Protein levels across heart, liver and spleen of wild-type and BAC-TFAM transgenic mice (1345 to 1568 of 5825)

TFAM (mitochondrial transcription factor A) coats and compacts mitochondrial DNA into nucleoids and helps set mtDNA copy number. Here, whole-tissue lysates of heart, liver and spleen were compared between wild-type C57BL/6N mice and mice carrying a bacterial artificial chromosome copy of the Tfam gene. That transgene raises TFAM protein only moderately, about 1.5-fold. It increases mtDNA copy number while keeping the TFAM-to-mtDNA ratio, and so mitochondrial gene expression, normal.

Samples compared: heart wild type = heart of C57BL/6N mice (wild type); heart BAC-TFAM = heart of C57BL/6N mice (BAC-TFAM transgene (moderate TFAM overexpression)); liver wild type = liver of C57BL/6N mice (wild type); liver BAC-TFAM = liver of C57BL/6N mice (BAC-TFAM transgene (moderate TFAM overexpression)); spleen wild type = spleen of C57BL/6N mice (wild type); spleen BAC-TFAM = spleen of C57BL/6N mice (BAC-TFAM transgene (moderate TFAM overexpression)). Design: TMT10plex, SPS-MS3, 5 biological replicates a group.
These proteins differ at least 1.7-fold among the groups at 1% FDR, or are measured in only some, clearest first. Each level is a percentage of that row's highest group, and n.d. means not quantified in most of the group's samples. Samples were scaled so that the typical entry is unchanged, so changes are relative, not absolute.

| gene | protein id | heart wild type | heart BAC-TFAM | liver wild type | liver BAC-TFAM | spleen wild type | spleen BAC-TFAM |
| --- | --- | --- | --- | --- | --- | --- | --- |
| Acot9/Acot10 | Q9R0X4 | 87 | 100 | 7 | 7 | 32 | 33 |
| Khdc4 | Q3TCX3 | 9 | 9 | 66 | 65 | 90 | 100 |
| Eno2 | P17183 | 76 | 100 | n.d. | n.d. | 4 | 4 |
| Kif1c | O35071 | 94 | 100 | 88 | 88 | 12 | 12 |
| Wasl | Q91YD9 | 31 | 34 | 100 | 99 | 9 | 10 |
| Nabp2 | Q8R2Y9 | n.d. | n.d. | 3 | 2 | 90 | 100 |
| Me2 | Q99KE1 | 7 | 7 | 7 | 8 | 84 | 100 |
| Agfg2 | Q80WC7 | 8 | 8 | 100 | 100 | 37 | 30 |
| Mcee | Q9D1I5 | 100 | 89 | 21 | 20 | 6 | 6 |
| Aldh1l2 | Q8K009 | 90 | 100 | 2 | 2 | 8 | 17 |
| Rbck1 | Q9WUB0 | 8 | 11 | 35 | 35 | 98 | 100 |
| Rpf2 | Q9JJ80 | 9 | 9 | 22 | 23 | 90 | 100 |
| Prkar2b | P31324 | 7 | 7 | n.d. | n.d. | 97 | 100 |
| Atp5pf | P97450 | 100 | 100 | 30 | 31 | 7 | 7 |
| Phc2 | Q9QWH1 | 21 | 23 | 10 | 10 | 93 | 100 |
| Maz | P56671 | n.d. | n.d. | 7 | 6 | 100 | 97 |
| Parn | Q8VDG3 | 6 | 6 | 62 | 92 | 100 | 99 |
| Bad | Q61337 | 7 | 7 | 100 | 96 | n.d. | n.d. |
| Prune1 | Q8BIW1 | 83 | 100 | 16 | 16 | 14 | 13 |
| Mrpl47 | Q8K2Y7 | 100 | 100 | 14 | 12 | 9 | 10 |
| Golph3 | Q9CRA5 | 32 | 25 | 1 | <1 | 89 | 100 |
| Fggy | A2AJL3 | n.d. | n.d. | 79 | 100 | 4 | 4 |
| Ikbkb | O88351 | 8 | 10 | 15 | 17 | 97 | 100 |
| Tbc1d1 | Q60949 | 24 | 17 | 8 | 10 | 85 | 100 |
| Agap2 | Q3UHD9 | n.d. | n.d. | 7 | 6 | 90 | 100 |
| Plin2 | P43883 | 86 | 98 | 100 | 82 | 7 | 7 |
| Ddx54 | Q8K4L0 | 9 | 10 | 39 | 35 | 100 | 94 |
| Grap | Q9CX99 | 6 | 7 | n.d. | n.d. | 96 | 100 |
| Actr10 | Q9QZB7 | 9 | 9 | 85 | 84 | 97 | 100 |
| Golph3l | Q8R088 | 7 | 7 | 16 | 19 | 100 | 92 |
| Opa1 | P58281 | 83 | 100 | 17 | 19 | 7 | 7 |
| Cwf19l2 | Q8BG79 | 6 | 7 | 48 | 48 | 98 | 100 |
| Clns1a | Q61189 | 99 | 100 | 17 | 16 | 8 | 9 |
| Ppp2r1b | Q7TNP2 | 9 | 9 | 32 | 33 | 100 | 93 |
| Usp48 | Q3V0C5 | n.d. | n.d. | 5 | 5 | 96 | 100 |
| Ino80 | Q6ZPV2 | 4 | 4 | n.d. | n.d. | 94 | 100 |
| Itga8 | A2ARA8 | 100 | 66 | 9 | 10 | 90 | 88 |
| Tigar | Q8BZA9 | 97 | 100 | 13 | 13 | 10 | 11 |
| Brd7 | O88665 | 8 | 8 | 9 | 10 | 100 | 96 |
| Eci1 | P42125 | 100 | 91 | 25 | 23 | 10 | 10 |
| Ubn2 | Q80WC1 | n.d. | n.d. | 8 | 6 | 91 | 100 |
| Ddt | O35215 | 8 | 9 | 99 | 100 | 40 | 43 |
| Cradd | O88843 | n.d. | n.d. | 88 | 100 | 4 | 4 |
| Tomm22 | Q9CPQ3 | 100 | 95 | 11 | 11 | 10 | 10 |
| Uqcc2 | Q9CQY6 | 100 | 97 | 11 | 10 | 12 | 11 |
| Hmgb2 | P30681 | 20 | 22 | 10 | 11 | 100 | 98 |
| Farp1 | F8VPU2 | 42 | 46 | 100 | 93 | 11 | 13 |
| Akap10 | O88845 | 43 | 43 | 9 | 7 | 100 | 92 |
| Pgm1 | Q9D0F9 | 77 | 100 | 77 | 79 | 7 | 7 |
| Atp11c | Q9QZW0 | n.d. | n.d. | 99 | 100 | 5 | 6 |
| Snapin | Q9Z266 | 7 | 7 | 41 | 35 | 100 | 100 |
| Nhsl2 | B1AXH1 | 19 | 18 | 6 | 6 | 100 | 90 |
| Stx5 | Q8K1E0 | 8 | 8 | 100 | 81 | 62 | 56 |
| Plpbp | Q9Z2Y8 | 100 | 100 | 24 | 21 | 10 | 10 |
| Polr2b | Q8CFI7 | 7 | 8 | 21 | 22 | 92 | 100 |
| Gclc | P97494 | 9 | 9 | 70 | 100 | 9 | 8 |
| Hsd17b8 | P50171 | 37 | 36 | 98 | 100 | 7 | 6 |
| Son | Q9QX47 | 12 | 13 | 100 | 90 | 63 | 67 |
| Ubxn7 | Q6P5G6 | 11 | 11 | 37 | 41 | 89 | 100 |
| Akr1c12 | Q9JLI0 | n.d. | n.d. | 100 | 82 | 3 | 4 |
| Fnbp4 | Q6ZQ03 | 9 | 10 | 12 | 10 | 95 | 100 |
| Adgrl4 | Q923X1 | 100 | 96 | 5 | 6 | n.d. | n.d. |
| Arhgef1 | Q61210 | 16 | 15 | 18 | 20 | 94 | 100 |
| Ndufb3 | Q9CQZ6 | 100 | 93 | 9 | 5 | 6 | 5 |
| Q91V76 | Q91V76 | 8 | 6 | 97 | 100 | 19 | 16 |
| Serpina6 | Q06770 | 84 | 100 | 48 | 43 | 1 | 2 |
| Pdk1 | Q8BFP9 | 84 | 100 | 12 | 16 | 5 | 5 |
| Dgcr8 | Q9EQM6 | n.d. | n.d. | 6 | 6 | 99 | 100 |
| Cyria | Q8BHZ0 | 4 | 4 | n.d. | n.d. | 83 | 100 |
| Sf3a3 | Q9D554 | 13 | 14 | 97 | 100 | 76 | 78 |
| Mpdz | Q8VBX6 | 92 | 81 | 98 | 100 | 7 | 8 |
| Lmf1 | Q3U3R4 | 35 | 63 | 96 | 100 | 5 | 5 |
| H2-Ab1 | P14483 | 6 | 7 | 12 | 17 | 98 | 100 |
| Nubpl | Q9CWD8 | 98 | 100 | 57 | 53 | 12 | 14 |
| Slc4a1ap | E9Q585 | 11 | 11 | 50 | 47 | 99 | 100 |
| Trim3 | Q9R1R2 | 98 | 100 | 9 | 9 | 67 | 67 |
| Cdk13 | Q69ZA1 | 10 | 12 | 28 | 27 | 96 | 100 |
| Enpp4 | Q8BTJ4 | 9 | 9 | 43 | 44 | 100 | 96 |
| Glyctk | Q8QZY2 | n.d. | n.d. | 100 | 94 | 6 | 6 |
| Lyn | P25911 | 8 | 10 | 60 | 69 | 93 | 100 |
| Pmvk | Q9D1G2 | n.d. | n.d. | 87 | 100 | 5 | 5 |
| Polr2a | P08775 | 11 | 12 | 34 | 34 | 94 | 100 |
| Itprid2 | Q922B9 | 11 | 11 | 96 | 100 | 17 | 17 |
| Ppp1cb | P62141 | 92 | 87 | 9 | 10 | 94 | 100 |
| Git1 | Q68FF6 | 20 | 21 | 10 | 10 | 89 | 100 |
| Babam2 | Q8K3W0 | 5 | 5 | 100 | 93 | 4 | 4 |
| Nmnat1 | Q9EPA7 | 74 | 100 | 87 | 90 | 9 | 9 |
| Usp39 | Q3TIX9 | 9 | 9 | 14 | 16 | 99 | 100 |
| Syf2 | Q9D198 | 10 | 10 | 21 | 21 | 100 | 95 |
| Q9CWB7 | Q9CWB7 | 100 | 94 | 7 | 7 | n.d. | n.d. |
| Col4a6 | B1AVK5 | 100 | 91 | n.d. | n.d. | 2 | 4 |
| Ddx56 | Q9D0R4 | 17 | 17 | 10 | 9 | 93 | 100 |
| Susd2 | Q9DBX3 | n.d. | n.d. | 3 | 2 | 90 | 100 |
| Plvap | Q91VC4 | 8 | 7 | 18 | 17 | 95 | 100 |
| Rab12 | P35283 | 95 | 100 | 12 | 11 | 40 | 43 |
| Lamtor3 | O88653 | 100 | 99 | 12 | 17 | 5 | 6 |
| Aldoa | P05064 | 100 | 78 | 10 | 10 | 11 | 12 |
| Dcn | P28654 | 100 | 84 | 8 | 9 | 20 | 19 |
| Slirp | Q9D8T7 | 100 | 100 | 13 | 11 | 7 | 7 |
| Cog1 | Q9Z160 | 11 | 12 | 24 | 20 | 100 | 92 |
| Pdlim7 | Q3TJD7 | 56 | 50 | 9 | 8 | 100 | 93 |
| Egln1 | Q91YE3 | 99 | 100 | 11 | 10 | 12 | 8 |
| Vwf | Q8CIZ8 | 41 | 49 | 8 | 10 | 99 | 100 |
| C8g | Q8VCG4 | 3 | 3 | 100 | 90 | 1 | 1 |
| Vamp5 | Q9Z2P8 | 34 | 35 | 6 | 7 | 100 | 93 |
| Ppm1h | Q3UYC0 | 8 | 7 | n.d. | n.d. | 91 | 100 |
| Cfap418 | Q3UJP5 | 24 | 26 | 3 | 4 | 100 | 97 |
| Cygb | Q9CX80 | 100 | 100 | 7 | 7 | 26 | 26 |
| Mrps24 | Q9CQV5 | 70 | 100 | 18 | 17 | 5 | 6 |
| Ctif | E9Q1U6 | 22 | 25 | 100 | 89 | 8 | 8 |
| Tap2 | P36371 | 7 | 6 | 21 | 22 | 100 | 99 |
| Trip4 | Q9QXN3 | 12 | 11 | 100 | 87 | 36 | 35 |
| Nucb2 | P81117 | 5 | 5 | 15 | 14 | 100 | 100 |
| Bag2 | Q91YN9 | 100 | 92 | 8 | 10 | 23 | 20 |
| 1110059E24Rik | Q9CQ90 | n.d. | n.d. | 4 | 6 | 98 | 100 |
| IntS13 | Q8QZV7 | 12 | 12 | 34 | 38 | 100 | 100 |
| Cyp4a14 | O35728 | n.d. | n.d. | 100 | 68 | 4 | 4 |
| Sepsecs | Q6P6M7 | 4 | 3 | 83 | 100 | 20 | 20 |
| Lrrc20 | Q8CI70 | 86 | 100 | 10 | 8 | 89 | 82 |
| Cdc27 | A2A6Q5 | n.d. | n.d. | 4 | 4 | 99 | 100 |
| Gpatch8 | A2A6A1 | 9 | 7 | 31 | 27 | 95 | 100 |
| Zhx2 | Q8C0C0 | 11 | 11 | 100 | 95 | 83 | 86 |
| Ctnna1 | P26231 | 92 | 100 | 44 | 40 | 15 | 16 |
| Cs | Q9CZU6 | 78 | 100 | 20 | 18 | 4 | 4 |
| Vdac1 | Q60932 | 100 | 100 | 12 | 11 | 12 | 12 |
| Pik3cb | Q8BTI9 | 100 | 79 | 27 | 27 | 6 | 5 |
| Get3 | O54984 | 100 | 97 | 8 | 9 | 29 | 27 |
| Swap70 | Q6A028 | 14 | 15 | 15 | 15 | 95 | 100 |
| Cep97 | Q9CZ62 | 3 | 5 | n.d. | n.d. | 95 | 100 |
| Cyp4f14 | Q9EP75 | n.d. | n.d. | 89 | 100 | 6 | 5 |
| Mrpl49 | Q9CQ40 | 73 | 100 | 25 | 23 | 5 | 6 |
| Hccs | P53702 | 82 | 100 | 26 | 27 | 6 | 8 |
| Polr1g | Q76KJ5 | 8 | 7 | 23 | 25 | 100 | 95 |
| Rcc2 | Q8BK67 | 16 | 16 | 16 | 16 | 93 | 100 |
| Surf2 | P09926 | n.d. | n.d. | 5 | 4 | 88 | 100 |
| Qdpr | Q8BVI4 | 40 | 40 | 100 | 100 | 10 | 10 |
| Cnpy4 | Q8BQ47 | 13 | 13 | 20 | 21 | 100 | 97 |
| Prrc1 | Q3UPH1 | 22 | 20 | 100 | 99 | 11 | 10 |
| Adi1 | Q99JT9 | 28 | 31 | 100 | 95 | 13 | 12 |
| Pkd2 | O35245 | n.d. | n.d. | 2 | n.d. | 97 | 100 |
| Rin3 | P59729 | 12 | 11 | 51 | 48 | 97 | 100 |
| Spen | Q62504 | n.d. | n.d. | 5 | 6 | 99 | 100 |
| Nenf | Q9CQ45 | 100 | 100 | 10 | 11 | 20 | 19 |
| Mpv17l2 | Q8VIK2 | 100 | 82 | 8 | 14 | 14 | 12 |
| Abcb6 | Q9DC29 | 57 | 61 | 80 | 100 | 8 | 8 |
| S100a9 | P31725 | 2 | 1 | 7 | 6 | 100 | 67 |
| Ndufaf1 | Q9CWX2 | 73 | 100 | 35 | 39 | 6 | 6 |
| Fkbp5 | Q64378 | 11 | 10 | 99 | 100 | 41 | 45 |
| Camk2g | Q923T9 | 100 | 96 | 9 | 11 | 41 | 44 |
| Ctdp1 | Q7TSG2 | 10 | 9 | 12 | 13 | 90 | 100 |
| Yap1 | P46938 | 100 | 98 | 60 | 47 | 9 | 10 |
| Taf7 | Q9R1C0 | 24 | 24 | 8 | 8 | 93 | 100 |
| Bdh2 | Q8JZV9 | 3 | 2 | 91 | 100 | n.d. | n.d. |
| Snrnp48 | Q9D361 | 8 | 9 | 15 | 15 | 89 | 100 |
| Ripor1 | Q68FE6 | 100 | 97 | 11 | 11 | 75 | 86 |
| Scp2 | P32020 | 44 | 42 | 100 | 92 | 6 | 6 |
| Mmtag2 | Q99LX5 | 31 | 26 | 11 | 11 | 100 | 100 |
| Pls1 | Q3V0K9 | n.d. | n.d. | 2 | 1 | 96 | 100 |
| Mrpl2 | Q9D773 | 99 | 100 | 83 | 64 | 10 | 12 |
| Ciao2a | Q9DCL2 | 27 | 25 | 100 | 98 | 14 | 13 |
| Ddx52 | Q8K301 | 13 | 14 | 21 | 21 | 93 | 100 |
| Ace | P09470 | 100 | 100 | 5 | 5 | 24 | 35 |
| Rdh11 | Q9QYF1 | 26 | 25 | 98 | 100 | 7 | 8 |
| Fads1 | Q920L1 | 3 | 6 | 100 | 95 | n.d. | n.d. |
| Ncdn | Q9Z0E0 | 56 | 100 | 4 | 4 | 21 | 23 |
| Hip1r | Q9JKY5 | 11 | 11 | 71 | 67 | 95 | 100 |
| Tars3 | Q8BLY2 | 98 | 100 | 18 | 20 | 10 | 10 |
| Gtf2f1 | Q3THK3 | 9 | 9 | 28 | 27 | 100 | 92 |
| Dglucy | Q8BH86 | 100 | 100 | 48 | 62 | 12 | 13 |
| Arhgap31 | A6X8Z5 | 100 | 98 | 10 | 9 | 31 | 30 |
| Ice2 | Q3UZ18 | n.d. | n.d. | 6 | 9 | 90 | 100 |
| Mrps22 | Q9CXW2 | 99 | 100 | 62 | 65 | 8 | 9 |
| Mgst1 | Q91VS7 | 5 | 5 | 100 | 89 | 5 | 7 |
| Prkcd | P28867 | 9 | 9 | 11 | 13 | 99 | 100 |
| Mrps28 | Q9CY16 | 70 | 76 | 100 | 90 | 9 | 9 |
| Ttf1 | Q62187 | n.d. | n.d. | 7 | 6 | 93 | 100 |
| Spats2 | Q8K1N4 | 16 | 12 | 100 | 100 | 8 | 8 |
| Tut7 | Q5BLK4 | 9 | 11 | 100 | 100 | 38 | 39 |
| Tbc1d8b | A3KGB4 | 17 | 18 | 96 | 100 | 10 | 9 |
| Ppp1r13b | Q62415 | 100 | 89 | 9 | 11 | 46 | 48 |
| Akr7a2 | Q8CG76 | 61 | 61 | 100 | 92 | 10 | 10 |
| Gcfc2 | Q8BKT3 | 9 | 9 | 7 | 6 | 94 | 100 |
| Vps13a | Q5H8C4 | 95 | 100 | 12 | 13 | 45 | 47 |
| Cavin2 | Q63918 | 100 | 95 | 10 | 10 | 19 | 18 |
| Irak1 | Q62406 | 11 | 9 | 4 | 4 | 95 | 100 |
| Timm29 | Q8BGX2 | 82 | 100 | 13 | 11 | 17 | 17 |
| Ddx24 | Q9ESV0 | 8 | 8 | 52 | 49 | 91 | 100 |
| Ptpn1 | P35821 | 13 | 13 | 23 | 24 | 100 | 97 |
| Icam2 | P35330 | 95 | 100 | n.d. | n.d. | 3 | 4 |
| Pag1 | Q3U1F9 | n.d. | n.d. | 5 | 5 | 100 | 97 |
| Igf2bp2 | Q5SF07 | 100 | 95 | n.d. | n.d. | 5 | 6 |
| Nsa2 | Q9CR47 | 8 | 6 | 79 | 71 | 97 | 100 |
| Inpp4a | Q9EPW0 | 97 | 94 | 13 | 12 | 100 | 99 |
| Scaf11 | E9PZM7 | 11 | 10 | 45 | 40 | 100 | 98 |
| Acp2 | P24638 | 10 | 11 | 22 | 23 | 98 | 100 |
| Cgnl1 | Q6AW69 | 13 | 12 | 100 | 92 | 12 | 12 |
| Adk | P55264 | 25 | 28 | 100 | 96 | 9 | 9 |
| Ufl1 | Q8CCJ3 | 11 | 12 | 96 | 100 | 19 | 21 |
| Smim20 | D3Z7Q2 | 100 | 95 | 23 | 24 | 10 | 10 |
| Acy3 | Q91XE4 | 13 | 8 | 70 | 100 | 5 | 5 |
| Hook2 | Q7TMK6 | n.d. | n.d. | 100 | 100 | 5 | 5 |
| Isoc2b | Q9DCC7 | 94 | 100 | 76 | 69 | 14 | 13 |
| Slc12a4 | Q9JIS8 | 95 | 100 | 7 | 10 | 14 | 16 |
| Tbk1 | Q9WUN2 | 48 | 52 | 9 | 9 | 93 | 100 |
| Ubr1 | O70481 | n.d. | n.d. | 4 | 5 | 98 | 100 |
| Rcan1 | Q9JHG6 | 100 | 91 | n.d. | n.d. | 5 | 6 |
| Itga5 | P11688 | 38 | 41 | 99 | 100 | 14 | 12 |
| Egfr | Q01279 | 18 | 16 | 74 | 100 | 3 | 2 |
| Gsk3a | Q2NL51 | 97 | 100 | 14 | 15 | 70 | 70 |
| Gnpda2 | Q9CRC9 | 98 | 100 | n.d. | n.d. | 3 | 5 |
| Bccip | Q9CWI3 | 10 | 11 | 87 | 100 | 74 | 70 |
| Plbd1 | Q8VCI0 | 8 | 9 | 12 | 13 | 100 | 93 |
| Tsr2 | Q8C8T8 | 72 | 79 | 95 | 100 | 8 | 8 |
| Zmynd8 | Q3UH28 | 10 | 10 | 23 | 21 | 100 | 100 |
| Foxn3 | Q499D0 | 8 | 7 | 14 | 10 | 97 | 100 |
| Mycbp2 | F6SMY7 | 19 | 20 | 100 | 97 | 8 | 9 |
| Rrs1 | Q9CYH6 | 8 | 8 | 51 | 47 | 100 | 90 |
| Washc2 | Q6PGL7 | 15 | 13 | 100 | 95 | 95 | 93 |
| Igf1 | P05017 | n.d. | n.d. | 100 | 94 | <1 | 6 |
| Aldh1b1 | Q9CZS1 | 32 | 38 | 100 | 88 | 7 | 8 |
| Tnfaip8l2 | Q9D8Y7 | n.d. | n.d. | 8 | 11 | 100 | 92 |
| Maip1 | Q8BHE8 | 86 | 100 | 48 | 48 | 9 | 10 |
| Prkar1a | Q9DBC7 | 100 | 90 | 11 | 11 | 29 | 30 |
| Pip4k2c | Q91XU3 | 9 | 9 | 5 | 3 | 100 | 99 |